**Protein levels in human HS980 embryonic stem cells, their embryoid bodies and foreskin fibroblasts (rows 1–281 of 3094)**

This profile follows proteins across three cell states: undifferentiated cells of the human embryonic stem cell line HS980, embryoid bodies made from them, and human foreskin fibroblasts. Embryoid bodies are aggregates that differentiate without direction into early lineages. Here they were formed in suspension for three days and then plated on gelatin in serum-containing medium for six days. The fibroblasts, a somatic reference from an unrelated male donor, were grown separately in serum-containing medium.

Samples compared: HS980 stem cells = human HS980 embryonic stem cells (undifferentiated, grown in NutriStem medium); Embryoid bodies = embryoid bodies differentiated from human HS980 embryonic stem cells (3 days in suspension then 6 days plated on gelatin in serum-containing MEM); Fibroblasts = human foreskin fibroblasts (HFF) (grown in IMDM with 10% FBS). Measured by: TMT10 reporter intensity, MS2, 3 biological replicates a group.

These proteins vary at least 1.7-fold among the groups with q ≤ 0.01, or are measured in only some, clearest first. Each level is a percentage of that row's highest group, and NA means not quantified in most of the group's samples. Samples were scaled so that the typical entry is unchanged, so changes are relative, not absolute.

Gene	Accession	Description	HS980 stem cells	Embryoid bodies	Fibroblasts
S100A6	P06703	Protein S100-A6	7	11	100
GPNMB	Q14956	Transmembrane glycoprotein NMB	7	15	100
ZNF852	Q6ZMS4	Zinc finger protein 852	8	46	100
PPRC1	Q5VV67	Peroxisome proliferator-activated receptor gamma coactivator-related protein 1	14	100	5
ITGB6	P18564	Integrin beta-6	4	51	100
NANOG/NANOGP1/NANOGP8	Q9H9S0	Homeobox protein NANOG	100	6	6
CRYAB	P02511	Alpha-crystallin B chain	9	10	100
SLC16A3	O15427	Monocarboxylate transporter 4	10	17	100
RAB29	O14966	Ras-related protein Rab-7L1	10	62	100
NT5E	P21589	5'-nucleotidase	11	12	100
LPXN	O60711	Leupaxin	11	13	100
CD44	P16070	CD44 antigen	11	14	100
TIMP3	P35625	Metalloproteinase inhibitor 3	11	21	100
P4HA2	O15460	Prolyl 4-hydroxylase subunit alpha-2	12	14	100
ANPEP	P15144	Aminopeptidase N	12	13	100
SCIN	Q9Y6U3	Scinderin	12	21	100
MT1X	P80297	Metallothionein-1X	28	11	100
SERPINB2	P05120	Plasminogen activator inhibitor 2	12	14	100
TGFB1I1	O43294	Transforming growth factor beta-1-induced transcript 1 protein	12	16	100
TGFBI	Q15582	Transforming growth factor-beta-induced protein ig-h3	13	36	100
LGALS1	P09382	Galectin-1	13	13	100
SQOR	Q9Y6N5	Sulfide:quinone oxidoreductase, mitochondrial	12	14	100
NNMT	P40261	Nicotinamide N-methyltransferase	13	15	100
TNC	P24821	Tenascin	13	29	100
SULF1	Q8IWU6	Extracellular sulfatase Sulf-1	13	21	100
MOXD1	Q6UVY6	DBH-like monooxygenase protein 1	13	13	100
COL6A3	P12111	Collagen alpha-3(VI) chain	14	18	100
CD109	Q6YHK3	CD109 antigen	14	14	100
ITGB3	P05106	Integrin beta-3	13	16	100
RPS4Y1	P22090	Small ribosomal subunit protein eS4, Y isoform 1	16	14	100
COPZ2	Q9P299	Coatomer subunit zeta-2	14	16	100
GREM1	O60565	Gremlin-1	15	22	100
SIRPA	P78324	Tyrosine-protein phosphatase non-receptor type substrate 1	14	13	100
THBS1	P07996	Thrombospondin-1	15	20	100
COL1A1	P02452	Collagen alpha-1(I) chain	15	18	100
CCDC80	Q76M96	Coiled-coil domain-containing protein 80	15	16	100
GPM6B	B7Z613	Glycoprotein M6B	100	30	12
FKBP9	O95302	Peptidyl-prolyl cis-trans isomerase FKBP9	13	22	100
DPP4	P27487	Dipeptidyl peptidase 4	15	19	100
COL1A2	P08123	Collagen alpha-2(I) chain	14	18	100
MVP	Q14764	Major vault protein	15	20	100
EHD2	Q9NZN4	EH domain-containing protein 2	16	18	100
L1TD1	Q5T7N2	LINE-1 type transposase domain-containing protein 1	100	43	15
IKBIP	Q70UQ0	Inhibitor of nuclear factor kappa-B kinase-interacting protein	16	18	100
OCC1	Q8TAD7	Overexpressed in colon carcinoma 1 protein	11	14	100
CAVIN1	Q6NZI2	Caveolae-associated protein 1	16	16	100
NFIC	P08651	Nuclear factor 1 C-type	13	18	100
COMP	P49747	Cartilage oligomeric matrix protein	13	48	100
CAV1	Q03135	Caveolin-1	14	15	100
S100A4	P26447	Protein S100-A4	15	19	100
RAB32	Q13637	Ras-related protein Rab-32	16	25	100
FAP	Q12884	Prolyl endopeptidase FAP	16	18	100
LMO7	Q8WWI1	LIM domain only protein 7	16	17	100
CCDC138	Q96M89	Coiled-coil domain-containing protein 138	14	32	100
SERPINE1	P05121	Plasminogen activator inhibitor 1	16	31	100
LGALS3	P17931	Galectin-3	16	52	100
GBP1	P32455	Guanylate-binding protein 1	16	19	100
CTSK	P43235	Cathepsin K	11	19	100
FAM114A1	Q8IWE2	Protein NOXP20	16	26	100
ART4	Q93070	Ecto-ADP-ribosyltransferase 4	16	51	100
IDO1	P14902	Indoleamine 2,3-dioxygenase 1	100	15	17
NEGR1	Q7Z3B1	Neuronal growth regulator 1	12	14	100
PDGFRA	P16234	Platelet-derived growth factor receptor alpha	10	12	100
VSNL1	P62760	Visinin-like protein 1	100	25	14
ALDH1L2	Q3SY69	Mitochondrial 10-formyltetrahydrofolate dehydrogenase	17	21	100
TGM2	P21980	Protein-glutamine gamma-glutamyltransferase 2	17	44	100
VIM	P08670	Vimentin	12	13	100
POU5F1	Q01860	POU domain, class 5, transcription factor 1	100	20	17
ATL3	Q6DD88	Atlastin-3	18	20	100
RFTN1	Q14699	Raftlin	18	18	100
MT1E	P04732	Metallothionein-1E	14	14	100
CCN1	O00622	CCN family member 1	20	18	100
CLDN6	P56747	Claudin-6	100	89	16
ELN	P15502	Elastin	17	22	100
CD248	Q9HCU0	Endosialin	18	20	100
DAB2	P98082	Disabled homolog 2	18	42	100
ALDH1A1	P00352	Aldehyde dehydrogenase 1A1	12	15	100
UAP1	Q16222	UDP-N-acetylhexosamine pyrophosphorylase	18	20	100
DPPA4	Q7L190	Developmental pluripotency-associated protein 4	100	31	15
CASP4	P49662	Caspase-4	14	18	100
FOSL2	P15408	Fos-related antigen 2	11	34	100
LMNA	P02545	Prelamin-A/C	17	31	100
AKR1C1	Q04828	Aldo-keto reductase family 1 member C1	18	24	100
HAPLN1	P10915	Hyaluronan and proteoglycan link protein 1	17	100	21
IGFBP3	P17936	Insulin-like growth factor-binding protein 3	17	64	100
MAP1A	P78559	Microtubule-associated protein 1A	19	19	100
NRP1	O14786	Neuropilin-1	18	44	100
SCARB2	Q14108	Lysosome membrane protein 2	18	23	100
MSANTD3	Q96H12	Myb/SANT-like DNA-binding domain-containing protein 3	14	43	100
NQO1	P15559	NAD(P)H dehydrogenase [quinone] 1	20	19	100
SAMD11	Q96NU1	Sterile alpha motif domain-containing protein 11	14	15	100
OAF	Q86UD1	Out at first protein homolog	9	20	100
KRT19	P08727	Keratin, type I cytoskeletal 19	21	100	19
MYLK	Q15746	Myosin light chain kinase, smooth muscle	19	32	100
AHNAK	Q09666	Neuroblast differentiation-associated protein AHNAK	19	100	84
TSPAN3	O60637	Tetraspanin-3	27	16	100
VTCN1	Q7Z7D3	V-set domain-containing T-cell activation inhibitor 1	12	100	15
CEMIP	Q8WUJ3	Cell migration-inducing and hyaluronan-binding protein	16	21	100
RHOC	P08134	Rho-related GTP-binding protein RhoC	19	44	100
IGF2	P01344	Insulin-like growth factor 2	15	60	100
HOPX	Q9BPY8	Homeodomain-only protein	13	100	11
TFPI2	P48307	Tissue factor pathway inhibitor 2	19	19	100
ANXA4	P09525	Annexin A4	19	62	100
PRKCA	P17252	Protein kinase C alpha type	20	24	100
SERPINE2	P07093	Glia-derived nexin	24	20	100
FN1	P02751	Fibronectin	17	54	100
EMILIN1	Q9Y6C2	EMILIN-1	20	19	100
COL3A1	P02461	Collagen alpha-1(III) chain	19	33	100
SERPINB9	P50453	Serpin B9	33	100	19
ANTXR2	P58335	Anthrax toxin receptor 2	18	33	100
CCDC71L	Q8N9Z2	Coiled-coil domain-containing protein 71L	19	25	100
SGCD	Q92629	Delta-sarcoglycan	14	16	100
HTRA1	Q92743	Serine protease HTRA1	18	29	100
DDR2	Q16832	Discoidin domain-containing receptor 2	19	24	100
NEK7	Q8TDX7	Serine/threonine-protein kinase Nek7	20	24	100
LRRC15	Q8TF66	Leucine-rich repeat-containing protein 15	20	25	100
EMP3	P54852	Epithelial membrane protein 3	19	18	100
MRC2	Q9UBG0	C-type mannose receptor 2	21	24	100
CCDC9B	Q6ZUT6	Coiled-coil domain-containing protein 9B	14	10	100
CRABP1	P29762	Cellular retinoic acid-binding protein 1	100	61	20
SP6	Q3SY56	Transcription factor Sp6	19	100	23
ADAMTS1	Q9UHI8	A disintegrin and metalloproteinase with thrombospondin motifs 1	20	27	100
LCP1	P13796	Plastin-2	20	100	23
ANXA3	P12429	Annexin A3	24	100	16
ADIRF	Q15847	Adipogenesis regulatory factor	19	19	100
CAVIN3	Q969G5	Caveolae-associated protein 3	21	21	100
RCN3	Q96D15	Reticulocalbin-3	25	21	100
SPHK1	Q9NYA1	Sphingosine kinase 1	14	35	100
PTGR1	Q14914	Prostaglandin reductase 1	21	29	100
PRNP	P04156	Major prion protein	14	17	100
AHNAK2	Q8IVF2	Protein AHNAK2	21	22	100
RHOU	Q7L0Q8	Rho-related GTP-binding protein RhoU	19	100	21
MGLL	Q99685	Monoglyceride lipase	15	21	100
SETD7	Q8WTS6	Histone-lysine N-methyltransferase SETD7	20	44	100
RAB25	P57735	Ras-related protein Rab-25	19	100	22
ACTN4	K7EJH8		56	100	16
NCEH1	Q6PIU2	Neutral cholesterol ester hydrolase 1	20	22	100
CRIM1	Q9NZV1	Cysteine-rich motor neuron 1 protein	21	34	100
SCD	O00767	Stearoyl-CoA desaturase	100	31	18
TTC31	Q49AM3	Tetratricopeptide repeat protein 31	14	85	100
FAS	P25445	Tumor necrosis factor receptor superfamily member 6	20	26	100
ANXA1	P04083	Annexin A1	20	56	100
COL6A2	P12110	Collagen alpha-2(VI) chain	21	23	100
FADS2	O95864	Acyl-CoA 6-desaturase	100	23	21
MBNL1	Q9NR56	Muscleblind-like protein 1	22	30	100
CLEC3B	P05452	Tetranectin	21	49	100
LRRN4	Q8WUT4	Leucine-rich repeat neuronal protein 4	17	100	14
ENG	P17813	Endoglin	17	17	100
NAV3	Q8IVL0	Neuron navigator 3	16	18	100
NIBAN2	Q96TA1	Protein Niban 2	22	34	100
COMT	P21964	Catechol O-methyltransferase	22	32	100
S100A11	P31949	Protein S100-A11	18	76	100
FBLN2	P98095	Fibulin-2	22	25	100
COL6A1	P12109	Collagen alpha-1(VI) chain	22	23	100
MYOF	Q9NZM1	Myoferlin	20	50	100
FBN1	P35555	Fibrillin-1	22	24	100
PTGS1	P23219	Prostaglandin G/H synthase 1	21	22	100
CNRIP1	Q96F85	CB1 cannabinoid receptor-interacting protein 1	14	22	100
SFXN3	Q9BWM7	Sideroflexin-3	22	25	100
DNMT3B	Q9UBC3	DNA (cytosine-5)-methyltransferase 3B	100	26	20
ITGA2	P17301	Integrin alpha-2	22	33	100
HSPB7	Q9UBY9	Heat shock protein beta-7	20	22	100
CKAP4	Q07065	Cytoskeleton-associated protein 4	23	25	100
NEXN	Q0ZGT2	Nexilin	21	27	100
PLEC	Q15149	Plectin	22	31	100
IGFBP5	P24593	Insulin-like growth factor-binding protein 5	22	100	84
HSD3B1	P14060	3 beta-hydroxysteroid dehydrogenase/Delta 5-->4-isomerase type 1	17	100	19
AIF1L	Q9BQI0	Allograft inflammatory factor 1-like	61	100	21
SMTN	P53814	Smoothelin	22	36	100
PTN	P21246	Pleiotrophin	20	100	15
DENND2C	Q68D51	DENN domain-containing protein 2C	20	17	100
APBB1IP	Q7Z5R6	Amyloid beta A4 precursor protein-binding family B member 1-interacting protein	11	21	100
ECM1	Q16610	Extracellular matrix protein 1	20	31	100
PPP1R18	Q6NYC8	Phostensin	23	25	100
ANXA2/ANXA2P2	P07355	Annexin A2	23	46	100
WLS	Q5T9L3	Protein wntless homolog	21	100	33
CD63	P08962	CD63 antigen	23	27	100
PAPSS2	O95340	Bifunctional 3'-phosphoadenosine 5'-phosphosulfate synthase 2	28	23	100
GAP43	P17677	Neuromodulin	100	29	21
EMILIN2	Q9BXX0	EMILIN-2	20	100	47
WNT6	Q9Y6F9	Protein Wnt-6	18	100	34
GSN	P06396	Gelsolin	20	39	100
MMP2	P08253	72 kDa type IV collagenase	24	81	100
PRRX1	P54821	Paired mesoderm homeobox protein 1	10	16	100
DOCK10	Q96BY6	Dedicator of cytokinesis protein 10	23	24	100
MMP3	P08254	Stromelysin-1	19	20	100
CAMK2D	Q13557	Calcium/calmodulin-dependent protein kinase type II subunit delta	23	42	100
FGF2	P09038	Fibroblast growth factor 2	38	23	100
COL5A1	P20908	Collagen alpha-1(V) chain	23	44	100
EGFR	P00533	Epidermal growth factor receptor	23	46	100
KANK4	Q5T7N3	KN motif and ankyrin repeat domain-containing protein 4	23	100	41
GBE1	Q04446	1,4-alpha-glucan-branching enzyme	24	27	100
TMEM263	Q8WUH6	Transmembrane protein 263	22	33	100
RAB3B	P20337	Ras-related protein Rab-3B	29	23	100
ETHE1	O95571	Persulfide dioxygenase ETHE1, mitochondrial	24	30	100
TNS1	Q9HBL0	Tensin-1	23	26	100
TPM2	A7XZE4	Beta tropomyosin isoform	24	26	100
CA2	P00918	Carbonic anhydrase 2	46	100	23
LIPA	P38571	Lysosomal acid lipase/cholesteryl ester hydrolase	31	24	100
RALGAPA1	Q6GYQ0	Ral GTPase-activating protein subunit alpha-1	24	59	100
CAPN2	P17655	Calpain-2 catalytic subunit	22	69	100
TBX3	O15119	T-box transcription factor TBX3	22	100	86
PRSS12	P56730	Neurotrypsin	23	100	69
CSRP1	P21291	Cysteine and glycine-rich protein 1	24	56	100
COL22A1	Q8NFW1	Collagen alpha-1(XXII) chain	25	100	17
BTBD8	Q5XKL5	BTB/POZ domain-containing protein 8	11	36	100
ARHGDIB	P52566	Rho GDP-dissociation inhibitor 2	23	100	40
GPC4	O75487	Glypican-4	100	34	22
ASPH	Q12797	Aspartyl/asparaginyl beta-hydroxylase	24	26	100
BEND5	Q7L4P6	BEN domain-containing protein 5	18	54	100
KCTD14	Q9BQ13	BTB/POZ domain-containing protein KCTD14	100	67	16
CFL2	Q9Y281	Cofilin-2	21	29	100
GNG12	Q9UBI6	Guanine nucleotide-binding protein G(I)/G(S)/G(O) subunit gamma-12	23	29	100
ADD2	P35612	Beta-adducin	100	39	24
KRT8	P05787	Keratin, type II cytoskeletal 8	29	100	22
APPL2	Q8NEU8	DCC-interacting protein 13-beta	24	35	100
GSTT2B/GSTT2	P0CG30	Glutathione S-transferase theta-2B	25	26	100
SLC8A1	P32418	Sodium/calcium exchanger 1	15	48	100
MGARP	Q8TDB4	Protein MGARP	26	18	100
ALPL	P05186	Alkaline phosphatase, tissue-nonspecific isozyme	100	42	24
DSP	P15924	Desmoplakin	22	100	27
LTBP2	Q14767	Latent-transforming growth factor beta-binding protein 2	22	24	100
PDE3A	Q14432	cGMP-inhibited 3',5'-cyclic phosphodiesterase 3A	23	100	29
ERVV-1/ERVV-2	B6SEH8	Endogenous retrovirus group V member 1 Env polyprotein	22	100	16
IFIT5	Q13325	Interferon-induced protein with tetratricopeptide repeats 5	24	36	100
CDH1	P12830	Cadherin-1	39	100	22
TRHDE	Q9UKU6	Thyrotropin-releasing hormone-degrading ectoenzyme	20	18	100
CD99L2	Q8TCZ2	CD99 antigen-like protein 2	20	21	100
RECK	O95980	Reversion-inducing cysteine-rich protein with Kazal motifs	24	24	100
PPIC	P45877	Peptidyl-prolyl cis-trans isomerase C	23	46	100
CDKN1A	P38936	Cyclin-dependent kinase inhibitor 1	22	27	100
JUP	P14923	Junction plakoglobin	39	100	23
ACOX2	Q99424	Peroxisomal acyl-coenzyme A oxidase 2	18	19	100
RAB3A	P20336	Ras-related protein Rab-3A	29	19	100
DNAJB4	Q9UDY4	DnaJ homolog subfamily B member 4	24	31	100
CAPN6	Q9Y6Q1	Calpain-6	30	100	25
TSPO	P30536	Translocator protein	15	17	100
EPCAM	P16422	Epithelial cell adhesion molecule	74	100	25
ARL6IP5	O75915	PRA1 family protein 3	25	45	100
PLIN2	Q99541	Perilipin-2	24	100	40
SALL4	Q9UJQ4	Sal-like protein 4	100	48	25
TGFBR2	P37173	TGF-beta receptor type-2	22	46	100
CHRM2	P08172	Muscarinic acetylcholine receptor M2	10	13	100
HMGCS1	Q01581	Hydroxymethylglutaryl-CoA synthase, cytoplasmic	100	28	22
AFM	P43652	Afamin	100	25	22
ARHGAP19	Q14CB8	Rho GTPase-activating protein 19	100	36	14
RNH1	P13489	Ribonuclease inhibitor	25	41	100
ZEB1	P37275	Zinc finger E-box-binding homeobox 1	19	17	100
NOVA2	Q9UNW9	RNA-binding protein Nova-2	100	48	24
FBLN1	P23142	Fibulin-1	25	100	44
CSPG4	Q6UVK1	Chondroitin sulfate proteoglycan 4	25	28	100
HPGD	P15428	15-hydroxyprostaglandin dehydrogenase [NAD(+)]	22	100	22
THBS3	P49746	Thrombospondin-3	21	36	100
AK5	Q9Y6K8	Adenylate kinase isoenzyme 5	22	27	100
PRDM14	Q9GZV8	PR domain zinc finger protein 14	100	21	23
F11R	Q9Y624	Junctional adhesion molecule A	52	100	25
RND3	P61587	Rho-related GTP-binding protein RhoE	21	26	100
ANXA8L1/ANXA8	Q5VT79	Annexin A8-like protein 1	22	100	29
IL6ST	P40189	Interleukin-6 receptor subunit beta	18	29	100
PDLIM4	P50479	PDZ and LIM domain protein 4	25	26	100
SP100	P23497	Nuclear autoantigen Sp-100	21	27	100
AGPAT3	Q9NRZ7	1-acyl-sn-glycerol-3-phosphate acyltransferase gamma	26	36	100
PKP2	Q99959	Plakophilin-2	32	100	26
TBC1D2	Q9BYX2	TBC1 domain family member 2A	26	40	100
MT1H	P80294	Metallothionein-1H	100	21	19
SLC39A13	Q96H72	Zinc transporter ZIP13	17	24	100
ANXA5	P08758	Annexin A5	26	31	100
CD99	P14209	CD99 antigen	23	86	100
SLC2A3/SLC2A14	P11169	Solute carrier family 2, facilitated glucose transporter member 3	32	100	24
CCN2	P29279	CCN family member 2	35	26	100
VAMP8	Q9BV40	Vesicle-associated membrane protein 8	22	100	20
KRT18	P05783	Keratin, type I cytoskeletal 18	33	100	26
KLKB1	P03952	Plasma kallikrein	20	51	100
HLA-A	P04439	HLA class I histocompatibility antigen, A alpha chain	57	25	100
MDK	P21741	Midkine	58	100	23
FOXD3	Q9UJU5	Forkhead box protein D3	100	17	19
HERC4	Q5GLZ8	Probable E3 ubiquitin-protein ligase HERC4	26	34	100
PRTG	Q2VWP7	Protogenin	26	100	29
STXBP5	Q5T5C0	Syntaxin-binding protein 5	29	27	100
STX12	Q86Y82	Syntaxin-12	26	58	100
JUNB	P17275	Transcription factor JunB	17	34	100

The pluripotency factor NANOG is much higher in the stem cells than in either embryoid bodies or fibroblasts. Extracellular matrix and fibroblast proteins such as tenascin, collagen alpha-3(VI), SULF1, TGFBI and CD44 peak in the fibroblasts, several with intermediate levels in the embryoid bodies.